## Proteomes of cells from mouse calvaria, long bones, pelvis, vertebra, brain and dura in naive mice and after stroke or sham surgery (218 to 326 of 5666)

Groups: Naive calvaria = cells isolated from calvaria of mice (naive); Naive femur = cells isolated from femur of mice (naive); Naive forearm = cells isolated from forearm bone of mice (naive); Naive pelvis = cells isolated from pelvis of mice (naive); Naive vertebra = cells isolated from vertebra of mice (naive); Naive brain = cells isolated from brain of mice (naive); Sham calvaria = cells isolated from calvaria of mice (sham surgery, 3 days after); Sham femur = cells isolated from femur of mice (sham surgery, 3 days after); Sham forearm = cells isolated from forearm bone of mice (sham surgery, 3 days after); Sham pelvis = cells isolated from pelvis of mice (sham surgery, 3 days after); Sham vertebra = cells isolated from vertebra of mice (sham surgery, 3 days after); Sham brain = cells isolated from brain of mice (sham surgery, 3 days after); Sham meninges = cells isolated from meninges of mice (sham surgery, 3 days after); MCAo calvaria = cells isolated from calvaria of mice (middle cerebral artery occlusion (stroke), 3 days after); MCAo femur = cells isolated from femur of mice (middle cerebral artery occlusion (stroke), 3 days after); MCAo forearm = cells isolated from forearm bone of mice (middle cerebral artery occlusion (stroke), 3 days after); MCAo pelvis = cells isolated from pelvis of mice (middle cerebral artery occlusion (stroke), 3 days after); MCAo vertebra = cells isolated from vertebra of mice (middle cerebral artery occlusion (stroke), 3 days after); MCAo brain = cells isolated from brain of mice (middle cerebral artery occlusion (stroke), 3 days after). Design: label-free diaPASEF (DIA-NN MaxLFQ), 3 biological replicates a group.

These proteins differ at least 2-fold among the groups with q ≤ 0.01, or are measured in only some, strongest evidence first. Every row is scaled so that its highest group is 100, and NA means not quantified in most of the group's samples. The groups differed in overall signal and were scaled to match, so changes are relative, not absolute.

| Gene name | Protein | Naive calvaria | Naive femur | Naive forearm | Naive pelvis | Naive vertebra | Naive brain | Sham calvaria | Sham femur | Sham forearm | Sham pelvis | Sham vertebra | Sham brain | Sham meninges | MCAo calvaria | MCAo femur | MCAo forearm | MCAo pelvis | MCAo vertebra | MCAo brain |
| --- | --- | --- | --- | --- | --- | --- | --- | --- | --- | --- | --- | --- | --- | --- | --- | --- | --- | --- | --- | --- |
| Rap2a | Ras-related protein Rap-2a | 7 | 4 | 5 | 5 | 8 | 92 | NA | 5 | 4 | 5 | 4 | 87 | NA | NA | 8 | 6 | 6 | 7 | 100 |
| Pdxp | Chronophin | NA | 3 | 3 | 4 | 4 | 100 | NA | 3 | 4 | NA | 5 | 71 | NA | 4 | NA | 3 | 3 | 3 | 76 |
| Pnp | Purine nucleoside phosphorylase | 82 | 74 | 85 | 77 | 62 | 12 | 95 | 76 | 74 | 68 | 65 | 13 | 37 | 100 | 71 | 78 | 72 | 69 | 6 |
| Ddx39b | Spliceosome RNA helicase Ddx39b | 93 | 54 | 84 | 63 | 57 | 13 | 100 | 71 | 78 | 74 | 79 | 5 | 88 | 83 | 63 | 81 | 85 | 73 | 12 |
| Gnaq | Guanine nucleotide-binding protein G(q) subunit alpha | 14 | 6 | 8 | 6 | 10 | 97 | 20 | 9 | 10 | 10 | 16 | 100 | 25 | NA | NA | 10 | 9 | 12 | 70 |
| Map1b | Microtubule-associated protein 1B | NA | 27 | 44 | 52 | 16 | 30 | 92 | 3 | 6 | 6 | 5 | 30 | 26 | 100 | 57 | 22 | 28 | 32 | 38 |
| Sncb | Beta-synuclein | <1 | NA | NA | NA | <1 | 56 | NA | NA | NA | NA | <1 | 10 | <1 | <1 | NA | NA | NA | <1 | 100 |
| Cplx2 | Complexin-2 | NA | 1 | 1 | <1 | NA | 33 | NA | NA | NA | NA | <1 | 38 | NA | NA | NA | NA | NA | NA | 100 |
| Ndufc2 | NADH dehydrogenase [ubiquinone] 1 subunit C2 | 18 | 9 | 11 | 13 | 60 | 100 | 19 | 8 | 14 | 20 | 59 | 67 | 47 | 13 | NA | 10 | 9 | 45 | 58 |
| G3bp1 | Ras GTPase-activating protein-binding protein 1 | 43 | 100 | 92 | 87 | 69 | 6 | 52 | 83 | 98 | 87 | 79 | 6 | 26 | 48 | 59 | 65 | 67 | 52 | 16 |
| Igf2 | Insulin-like growth factor 2 | 29 | 2 | 4 | 4 | 5 | 6 | 100 | 5 | 6 | 7 | 5 | 3 | 72 | 57 | 3 | 8 | 9 | 22 | 4 |
| Marcks | Myristoylated alanine-rich C-kinase substrate | 3 | 5 | 6 | 5 | 5 | 21 | 4 | 7 | 12 | 6 | 6 | 59 | 6 | 3 | 3 | 5 | 3 | 2 | 100 |
| Ftl1 | Ferritin light chain 1 | 51 | 100 | 83 | 86 | 68 | 5 | 51 | 81 | 79 | 58 | 59 | 6 | 28 | 37 | 47 | 62 | 54 | 34 | 11 |
| Clta | Clathrin light chain A | 6 | 18 | 12 | 15 | 12 | 52 | 6 | 14 | 11 | 13 | 10 | 100 | 6 | 6 | 4 | 13 | 9 | 5 | 91 |
| Ckmt2 | Creatine kinase S-type, mitochondrial | NA | 4 | 8 | 12 | 80 | 19 | NA | 3 | 11 | 16 | 100 | 36 | NA | NA | 5 | 11 | 9 | 70 | 38 |
| Dnm1 | Dynamin-1 | 6 | 5 | 5 | 5 | 4 | 100 | NA | 9 | 6 | 7 | 3 | 59 | 5 | 7 | 7 | 7 | 9 | 6 | 46 |
| Fbln1 | Fibulin-1 | 50 | 5 | 10 | 10 | 14 | 11 | 100 | 7 | 8 | 9 | 8 | 6 | 62 | 59 | 5 | 8 | 13 | 25 | 2 |
| Myl3 | Myosin light chain 3 | NA | 1 | 10 | 9 | 68 | <1 | NA | 1 | 15 | 17 | 70 | NA | NA | NA | 1 | 6 | 8 | 100 | <1 |
| Pvalb | Parvalbumin alpha | 2 | 5 | 11 | 33 | 68 | 7 | 3 | 5 | 14 | 30 | 77 | 6 | 3 | 2 | 14 | 15 | 25 | 100 | 14 |
| Camk2d | Calcium/calmodulin-dependent protein kinase type II subunit delta | 12 | 8 | 9 | 9 | 15 | 96 | NA | 9 | 8 | 12 | 17 | 91 | 34 | 17 | 16 | 15 | 14 | 20 | 100 |
| Blvrb | Flavin reductase (NADPH) | 63 | 100 | 81 | 89 | 65 | 6 | 64 | 67 | 63 | 53 | 47 | 5 | 34 | 45 | 40 | 73 | 59 | 33 | 9 |
| Sod2 | Superoxide dismutase [Mn], mitochondrial | 10 | 10 | 11 | 13 | 38 | 67 | 14 | 7 | 11 | 15 | 35 | 77 | 27 | 12 | 13 | 14 | 13 | 27 | 100 |
| Atp6v1e1 | V-type proton ATPase subunit E 1 | 6 | 10 | 8 | 9 | 9 | 46 | 6 | 12 | 11 | 11 | 12 | 53 | 6 | 7 | 8 | 11 | 8 | 8 | 100 |
| Hnrnpa2b1 | Heterogeneous nuclear ribonucleoproteins A2/B1 | 57 | 82 | 83 | 76 | 62 | 7 | 67 | 100 | 90 | 84 | 81 | 12 | 37 | 65 | 53 | 96 | 75 | 63 | 18 |
| Magee2 | MAGE family member E2 | 9 | 20 | 12 | 17 | 12 | 54 | 5 | 13 | 11 | 12 | 10 | 47 | 6 | 6 | 2 | 14 | 8 | 5 | 100 |
| Ca3 | Carbonic anhydrase 3 | 5 | 3 | 6 | 25 | 64 | NA | 6 | 3 | 6 | 29 | 99 | NA | 6 | 2 | 6 | 7 | 21 | 100 | NA |
| Myh10 | Myosin-10 | 16 | 15 | 12 | 13 | 15 | 83 | 14 | 13 | 14 | 10 | 15 | 79 | 55 | NA | 10 | 10 | 8 | 10 | 100 |
| Hnrnpf | Heterogeneous nuclear ribonucleoprotein F | 80 | 100 | 97 | 92 | 79 | 5 | 58 | 90 | 87 | 89 | 71 | 9 | 30 | 77 | 49 | 90 | 85 | 65 | 12 |
| Gnao1 | Guanine nucleotide-binding protein G(o) subunit alpha | <1 | NA | NA | NA | 1 | 74 | NA | NA | NA | NA | 2 | 100 | 5 | 1 | NA | NA | NA | <1 | 64 |
| Fra10ac1 | Protein FRA10AC1 homolog | NA | 1 | NA | NA | 3 | 56 | NA | NA | 2 | 2 | 3 | 71 | NA | NA | NA | 1 | NA | NA | 100 |
| Prtn3 | Myeloblastin | 43 | 42 | 51 | 49 | 55 | NA | 64 | 65 | 66 | 74 | 67 | NA | 4 | 71 | 76 | 100 | 85 | 64 | NA |
| Aldoc | Fructose-bisphosphate aldolase C | 2 | NA | 1 | <1 | 4 | 81 | 3 | NA | NA | 3 | 6 | 53 | 6 | 5 | NA | NA | 1 | 3 | 100 |
| Pgam2 | Phosphoglycerate mutase 2 | NA | 7 | 12 | 31 | 72 | 4 | 8 | 8 | 19 | 37 | 100 | 7 | 4 | 3 | 9 | 18 | 27 | 100 | 5 |
| Hsbp1 | Heat shock factor-binding protein 1 | 4 | 6 | 6 | 5 | 4 | 32 | NA | 5 | 6 | 7 | 5 | 78 | 3 | 3 | 4 | 6 | 4 | 4 | 100 |
| Lta4h | Leukotriene A-4 hydrolase | 72 | 64 | 78 | 67 | 64 | 11 | 67 | 83 | 84 | 77 | 77 | 12 | 13 | 79 | 49 | 90 | 100 | 80 | 10 |
| Ptpn6 | Tyrosine-protein phosphatase non-receptor type 6 | 71 | 63 | 76 | 65 | 57 | NA | 81 | 84 | 81 | 91 | 80 | 17 | 12 | 84 | 49 | 100 | 97 | 76 | 4 |
| Timm10 | Mitochondrial import inner membrane translocase subunit Tim10 | NA | 10 | 8 | 9 | 12 | 33 | NA | 8 | 10 | 9 | 15 | 97 | 10 | 5 | 6 | 10 | 9 | 10 | 100 |
| Prcp | Lysosomal Pro-X carboxypeptidase | 100 | 97 | 93 | 97 | 90 | 12 | 75 | 74 | 68 | 69 | 74 | NA | 71 | 77 | 80 | 92 | 88 | 72 | 7 |
| Efhd2 | EF-hand domain-containing protein D2 | 9 | 17 | 16 | 17 | 14 | 37 | 8 | 21 | 18 | 17 | 15 | 65 | 4 | 13 | 8 | 17 | 17 | 12 | 100 |
| Slc25a24 | Mitochondrial adenyl nucleotide antiporter SLC25A24 | 74 | 50 | 56 | 55 | 71 | 14 | 82 | 50 | 51 | 52 | 70 | 10 | 100 | 70 | 48 | 60 | 55 | 71 | 10 |
| Dpysl3 | Dihydropyrimidinase-related protein 3 | 17 | 6 | 10 | 6 | 12 | 81 | 13 | 5 | 6 | 5 | 11 | 94 | 35 | 7 | 7 | 7 | 5 | 10 | 100 |
| Iqgap1 | Ras GTPase-activating-like protein IQGAP1 | 67 | 72 | 82 | 71 | 73 | 4 | 52 | 88 | 79 | 86 | 74 | 6 | 21 | 79 | 58 | 100 | 98 | 87 | 4 |
| Hlf | Hepatic leukemia factor | 34 | 6 | 8 | 11 | 4 | 9 | 100 | 1 | 5 | 3 | 3 | NA | 42 | 58 | 6 | 9 | 9 | 19 | 6 |
| Lox | Protein-lysine 6-oxidase | 46 | 8 | 14 | 9 | 12 | 9 | 100 | 7 | 6 | 9 | 3 | 2 | 65 | 61 | 18 | 9 | 14 | 25 | 4 |
| Rbm3 | RNA-binding protein 3 | 22 | 52 | 44 | 46 | 25 | 4 | 62 | 100 | 90 | 87 | 79 | 9 | 9 | 45 | 79 | 57 | 39 | 48 | 14 |
| Set | Protein SET | 39 | 65 | 72 | 59 | 53 | 5 | 37 | 98 | 100 | 82 | 63 | 8 | 12 | 53 | 20 | 63 | 64 | 41 | 11 |
| Ndufa2 | NADH dehydrogenase [ubiquinone] 1 alpha subcomplex subunit 2 | 10 | 9 | 9 | 11 | 37 | 49 | 10 | 10 | 12 | 13 | 45 | 62 | 27 | 12 | 17 | 14 | 12 | 34 | 100 |
| Alpl | Alkaline phosphatase, tissue-nonspecific isozyme | 11 | 9 | 12 | 7 | 18 | 4 | 11 | 4 | 7 | 6 | 12 | 5 | 100 | 9 | 12 | 10 | 4 | 8 | 6 |
| Uqcrc1 | Cytochrome b-c1 complex subunit 1, mitochondrial | 17 | 17 | 20 | 23 | 86 | 83 | 16 | 18 | 20 | 27 | 71 | 73 | 26 | 15 | 8 | 21 | 23 | 62 | 100 |
| Htra1 | Serine protease HTRA1 | 12 | 1 | 3 | 4 | 59 | 17 | 19 | NA | 3 | 3 | 48 | 15 | 14 | 10 | NA | 2 | NA | 100 | 20 |
| Ctsg | Cathepsin G | 59 | 37 | 38 | 42 | 41 | NA | 100 | 78 | 75 | 82 | 88 | NA | 4 | 68 | 50 | 63 | 83 | 97 | NA |
| Raly | RNA-binding protein Raly | 44 | 84 | 65 | 74 | 53 | 5 | 46 | 95 | 77 | 70 | 64 | 9 | 28 | 66 | 65 | 100 | 91 | 62 | 4 |
| Baiap2 | BAR/IMD domain-containing adapter protein 2 | NA | 2 | 2 | 2 | NA | 53 | NA | 2 | 2 | 2 | 3 | 71 | 5 | NA | 3 | 3 | 3 | NA | 100 |
| Gatd3 | Glutamine amidotransferase-like class 1 domain-containing protein 3, mitochondrial | 12 | 16 | 17 | 19 | 56 | 81 | 13 | 14 | 18 | 22 | 51 | 75 | 49 | 12 | 7 | 18 | 16 | 36 | 100 |
| Atp6v1c2/Atp6v1c1 | V-type proton ATPase subunit C 2 | 10 | 8 | 10 | 9 | 9 | 94 | 6 | 8 | 8 | 10 | 8 | 28 | 6 | 5 | 6 | 8 | 9 | 7 | 100 |
| Cybc1 | Cytochrome b-245 chaperone 1 | 96 | 54 | 85 | 76 | 74 | 15 | 61 | 55 | 81 | 76 | 84 | 4 | 77 | 69 | 94 | 80 | 80 | 100 | 13 |
| Fcer1g | High affinity immunoglobulin epsilon receptor subunit gamma | 50 | 63 | 55 | 60 | 53 | 4 | 57 | 96 | 75 | 66 | 81 | 7 | 23 | 70 | 33 | 100 | 88 | 68 | 8 |
| Atp6v1b1 | V-type proton ATPase subunit B, kidney isoform | 7 | 4 | 5 | 7 | 8 | 58 | NA | 11 | 8 | 10 | 9 | 100 | NA | NA | 9 | 11 | 9 | 9 | 69 |
| Ap2a2 | AP-2 complex subunit alpha-2 | 12 | 9 | 10 | 10 | 11 | 100 | 12 | 10 | 10 | 9 | 11 | 48 | 17 | 9 | 13 | 9 | 10 | 12 | 59 |
| Mapt | Microtubule-associated protein tau | NA | NA | NA | NA | <1 | 29 | NA | NA | NA | NA | 2 | 100 | 2 | 14 | NA | NA | NA | 1 | 90 |
| Pdhb | Pyruvate dehydrogenase E1 component subunit beta, mitochondrial | 16 | 14 | 15 | 18 | 62 | 97 | 14 | 14 | 16 | 26 | 60 | 100 | 34 | 18 | 7 | 18 | 17 | 45 | 95 |
| Ddx21 | Nucleolar RNA helicase 2 | 59 | 65 | 64 | 66 | 45 | NA | 41 | 100 | 88 | 83 | 68 | 7 | 36 | 47 | 53 | 80 | 71 | 69 | NA |
| Atp2b1 | Plasma membrane calcium-transporting ATPase 1 | 6 | 4 | 4 | 4 | 5 | 100 | 5 | 4 | 4 | 4 | 6 | 92 | 11 | 3 | 3 | 4 | 3 | 4 | 79 |
| Mmp9 | Matrix metalloproteinase-9 | 80 | 69 | 73 | 71 | 74 | NA | 89 | 87 | 83 | 100 | 88 | NA | 6 | 82 | 93 | 93 | 90 | 86 | NA |
| Ppp1r9b | Neurabin-2 | 8 | 14 | 12 | 12 | 10 | 38 | 9 | 12 | 12 | 11 | 10 | 70 | 11 | 9 | 8 | 13 | 8 | 7 | 100 |
| Septin6 | Septin-6 | 9 | 12 | 12 | 12 | 11 | 100 | 9 | 11 | 12 | 8 | 9 | 75 | NA | 20 | 14 | 10 | 11 | 11 | 88 |
| Ndufs2 | NADH dehydrogenase [ubiquinone] iron-sulfur protein 2, mitochondrial | 19 | 11 | 15 | 16 | 77 | 100 | 17 | 10 | 14 | 20 | 56 | 52 | 34 | 15 | 11 | 12 | 15 | 50 | 71 |
| Cpa3 | Mast cell carboxypeptidase A | NA | NA | 2 | 3 | 11 | NA | NA | NA | 2 | 3 | 9 | NA | 100 | NA | NA | 3 | 2 | 11 | NA |
| Plek | Pleckstrin | 68 | 56 | 85 | 62 | 50 | 8 | 100 | 55 | 83 | 61 | 71 | NA | 47 | 55 | 76 | 74 | 66 | 51 | NA |
| Cox6a2 | Cytochrome c oxidase subunit 6A2, mitochondrial | NA | NA | 3 | 4 | 23 | NA | NA | 2 | 10 | 16 | 100 | NA | NA | NA | 4 | 6 | 3 | 38 | NA |
| Ntm | Neurotrimin | NA | NA | NA | NA | NA | 41 | NA | NA | NA | NA | <1 | 63 | 2 | NA | NA | NA | NA | NA | 100 |
| Cox6c | Cytochrome c oxidase subunit 6C | 9 | 12 | 13 | 13 | 49 | 67 | 9 | 7 | 8 | 9 | 32 | 51 | 19 | 9 | 14 | 12 | 12 | 37 | 100 |
| Ndufv3 | NADH dehydrogenase [ubiquinone] flavoprotein 3, mitochondrial | 3 | 4 | 4 | 4 | 12 | 20 | 7 | 3 | 5 | 5 | 16 | 100 | 12 | NA | 7 | 3 | 4 | 9 | 81 |
| Atp6v1c1 | V-type proton ATPase subunit C 1 | 9 | 11 | 11 | 10 | 11 | 78 | 7 | 12 | 10 | 11 | 12 | 90 | 7 | 7 | 9 | 12 | 11 | 10 | 100 |
| Igfbp2 | Insulin-like growth factor-binding protein 2 | 25 | 3 | 4 | 6 | 6 | 5 | 100 | 6 | 6 | 5 | 4 | 4 | 50 | 35 | 10 | 5 | 7 | 14 | 4 |
| Taldo1 | Transaldolase | 68 | 74 | 78 | 75 | 61 | 11 | 76 | 100 | 97 | 73 | 79 | 15 | 22 | 77 | 66 | 96 | 100 | 78 | 16 |
| Apoo | MICOS complex subunit Mic26 | 13 | 11 | 13 | 16 | 55 | 100 | 9 | 10 | 10 | 15 | 35 | 65 | 33 | 12 | NA | 13 | 10 | 37 | 87 |
| Ccdc77 | Coiled-coil domain-containing protein 77 | NA | 2 | 2 | 3 | 2 | 61 | 4 | 3 | 4 | 4 | 6 | 95 | NA | NA | 4 | 3 | 2 | 3 | 100 |
| Syn2 | Synapsin-2 | NA | 38 | 31 | 38 | 1 | 100 | NA | NA | NA | NA | 2 | 79 | 3 | NA | NA | NA | NA | NA | 74 |
| Myh1 | Myosin-1 | 3 | 3 | 22 | 12 | 84 | <1 | 7 | 3 | 16 | 19 | 83 | NA | NA | 11 | 3 | 20 | 7 | 100 | <1 |
| Oxr1 | Oxidation resistance protein 1 | 8 | 9 | 9 | 8 | 9 | 64 | 20 | 9 | 8 | 7 | 7 | 85 | NA | 9 | 9 | 9 | 8 | 8 | 100 |
| Snap25 | Synaptosomal-associated protein 25 | NA | NA | NA | NA | <1 | 45 | NA | NA | NA | NA | <1 | 42 | 1 | 1 | NA | NA | NA | NA | 100 |
| Atp5po | ATP synthase peripheral stalk subunit OSCP, mitochondrial | 16 | 13 | 16 | 18 | 56 | 60 | 13 | 22 | 23 | 30 | 73 | 86 | 32 | 10 | 21 | 24 | 21 | 57 | 100 |
| Atp5f1b | ATP synthase F(1) complex catalytic subunit beta, mitochondrial | 13 | 14 | 17 | 16 | 63 | 72 | 11 | 12 | 14 | 20 | 47 | 54 | 22 | 13 | 8 | 17 | 19 | 43 | 100 |
| Hexa | Beta-hexosaminidase subunit alpha | 100 | 71 | 85 | 76 | 94 | 16 | 83 | 57 | 66 | 66 | 83 | 10 | 79 | 53 | 65 | 62 | 75 | 80 | 14 |
| Pgrmc1 | Membrane-associated progesterone receptor component 1 | 11 | 18 | 15 | 15 | 19 | 63 | 8 | 11 | 13 | 12 | 13 | 69 | 55 | 8 | 6 | 10 | 9 | 9 | 100 |
| Itih2 | Inter-alpha-trypsin inhibitor heavy chain H2 | 48 | 4 | 8 | 8 | 8 | 9 | 100 | 5 | 5 | 6 | 6 | 4 | 56 | 45 | 6 | 5 | 8 | 17 | 2 |
| Hnrnpa1 | Heterogeneous nuclear ribonucleoprotein A1 | 66 | 86 | 94 | 79 | 72 | 7 | 72 | 74 | 96 | 88 | 100 | 8 | 51 | 70 | 51 | 77 | 82 | 58 | 15 |
| Cycs | Cytochrome c, somatic | 4 | 17 | 11 | 16 | 22 | 36 | 5 | 19 | 16 | 17 | 29 | 56 | 6 | 6 | 11 | 18 | 15 | 13 | 100 |
| Hnrnpk | Heterogeneous nuclear ribonucleoprotein K | 48 | 77 | 71 | 73 | 55 | 7 | 43 | 100 | 87 | 77 | 57 | 15 | 25 | 48 | 41 | 82 | 72 | 45 | 13 |
| Man2b1 | Lysosomal alpha-mannosidase | 75 | 68 | 77 | 76 | 75 | 9 | 76 | 78 | 77 | 93 | 84 | 10 | 31 | 70 | 75 | 82 | 100 | 81 | 8 |
| Nipsnap1 | Protein NipSnap homolog 1 | 6 | NA | 4 | 3 | 5 | 96 | NA | 8 | 2 | 3 | 9 | 100 | 9 | 6 | NA | 3 | 5 | 7 | 96 |
| Anpep | Aminopeptidase N | 17 | 10 | 11 | 10 | 26 | 12 | 24 | 6 | 8 | 10 | 19 | 16 | 100 | NA | 7 | 8 | 5 | 14 | 13 |
| Myl1 | Myosin light chain 1/3, skeletal muscle isoform | <1 | 3 | 12 | 11 | 100 | NA | 3 | 3 | 19 | 15 | 78 | NA | <1 | 8 | 1 | 16 | 7 | 79 | NA |
| Itgb5 | Integrin beta-5 | 41 | 55 | 66 | 60 | 56 | 10 | 37 | 53 | 66 | 76 | 51 | 2 | 7 | 22 | 100 | 37 | 53 | 40 | 1 |
| Ndufb8 | NADH dehydrogenase [ubiquinone] 1 beta subcomplex subunit 8, mitochondrial | 9 | 12 | 11 | 14 | 34 | 54 | 11 | 11 | 12 | 14 | 32 | 73 | 21 | 8 | 3 | 12 | 8 | 23 | 100 |
| Apobec2 | C->U-editing enzyme APOBEC-2 | NA | NA | 8 | 9 | 100 | NA | NA | 1 | 5 | 12 | 54 | NA | NA | 2 | 7 | 7 | 9 | 100 | NA |
| Zyx | Zyxin | 24 | 41 | 37 | 35 | 31 | 6 | 45 | 79 | 100 | 63 | 63 | 13 | 22 | 33 | 71 | 63 | 47 | 34 | 16 |
| Pfn2 | Profilin-2 | NA | NA | 3 | NA | 6 | 100 | NA | NA | NA | 2 | 7 | 57 | 15 | 8 | NA | NA | 3 | 7 | 88 |
| Ppp3cb | Serine/threonine-protein phosphatase 2B catalytic subunit beta isoform | 10 | 6 | 7 | 6 | 7 | 100 | NA | 8 | 7 | 6 | 9 | 59 | NA | 13 | 9 | 10 | 14 | 9 | 99 |
| Pgd | 6-phosphogluconate dehydrogenase, decarboxylating | 71 | 59 | 72 | 61 | 56 | 12 | 83 | 91 | 100 | 81 | 89 | 14 | 21 | 97 | 56 | 88 | 97 | 78 | 10 |
| Anp32b | Acidic leucine-rich nuclear phosphoprotein 32 family member B | 43 | 77 | 71 | 73 | 52 | 5 | 23 | 100 | 85 | 94 | 71 | 15 | 14 | 43 | 22 | 66 | 54 | 55 | 14 |
| Dctn2 | Dynactin subunit 2 | 8 | 18 | 16 | 15 | 13 | 42 | 7 | 17 | 15 | 16 | 13 | 44 | 7 | 8 | 11 | 13 | 13 | 11 | 100 |
| Stx1b | Syntaxin-1B | NA | NA | NA | NA | <1 | 83 | NA | NA | NA | NA | 2 | 100 | 2 | <1 | NA | NA | NA | 2 | 70 |
| Atp5f1d | ATP synthase F(1) complex subunit delta, mitochondrial | 5 | 11 | 7 | 10 | 28 | 36 | 5 | 8 | 8 | 8 | 22 | 62 | 11 | 8 | 4 | 12 | 9 | 19 | 100 |
| Srsf11 | Serine and arginine-rich-splicing factor 11 | 28 | 62 | 57 | 62 | 49 | 4 | 19 | 64 | 72 | 59 | 51 | 5 | 10 | 18 | 100 | 44 | 46 | 38 | 4 |
| Arhgef1 | Rho guanine nucleotide exchange factor 1 | 68 | 80 | 88 | 81 | 72 | 8 | 81 | 87 | 94 | 94 | 84 | 12 | NA | 66 | 84 | 98 | 100 | 79 | 15 |
| Septin8 | Septin-8 | 11 | 15 | 11 | 12 | 14 | 71 | NA | 11 | 11 | 10 | 12 | 81 | 19 | NA | 14 | 9 | 6 | 9 | 100 |
| Pramel7 | Preferentially expressed antigen in melanoma-like protein 7 | 17 | 3 | 4 | 3 | 5 | NA | 46 | 4 | 5 | 4 | 3 | NA | 36 | 100 | 25 | 6 | 10 | 21 | 6 |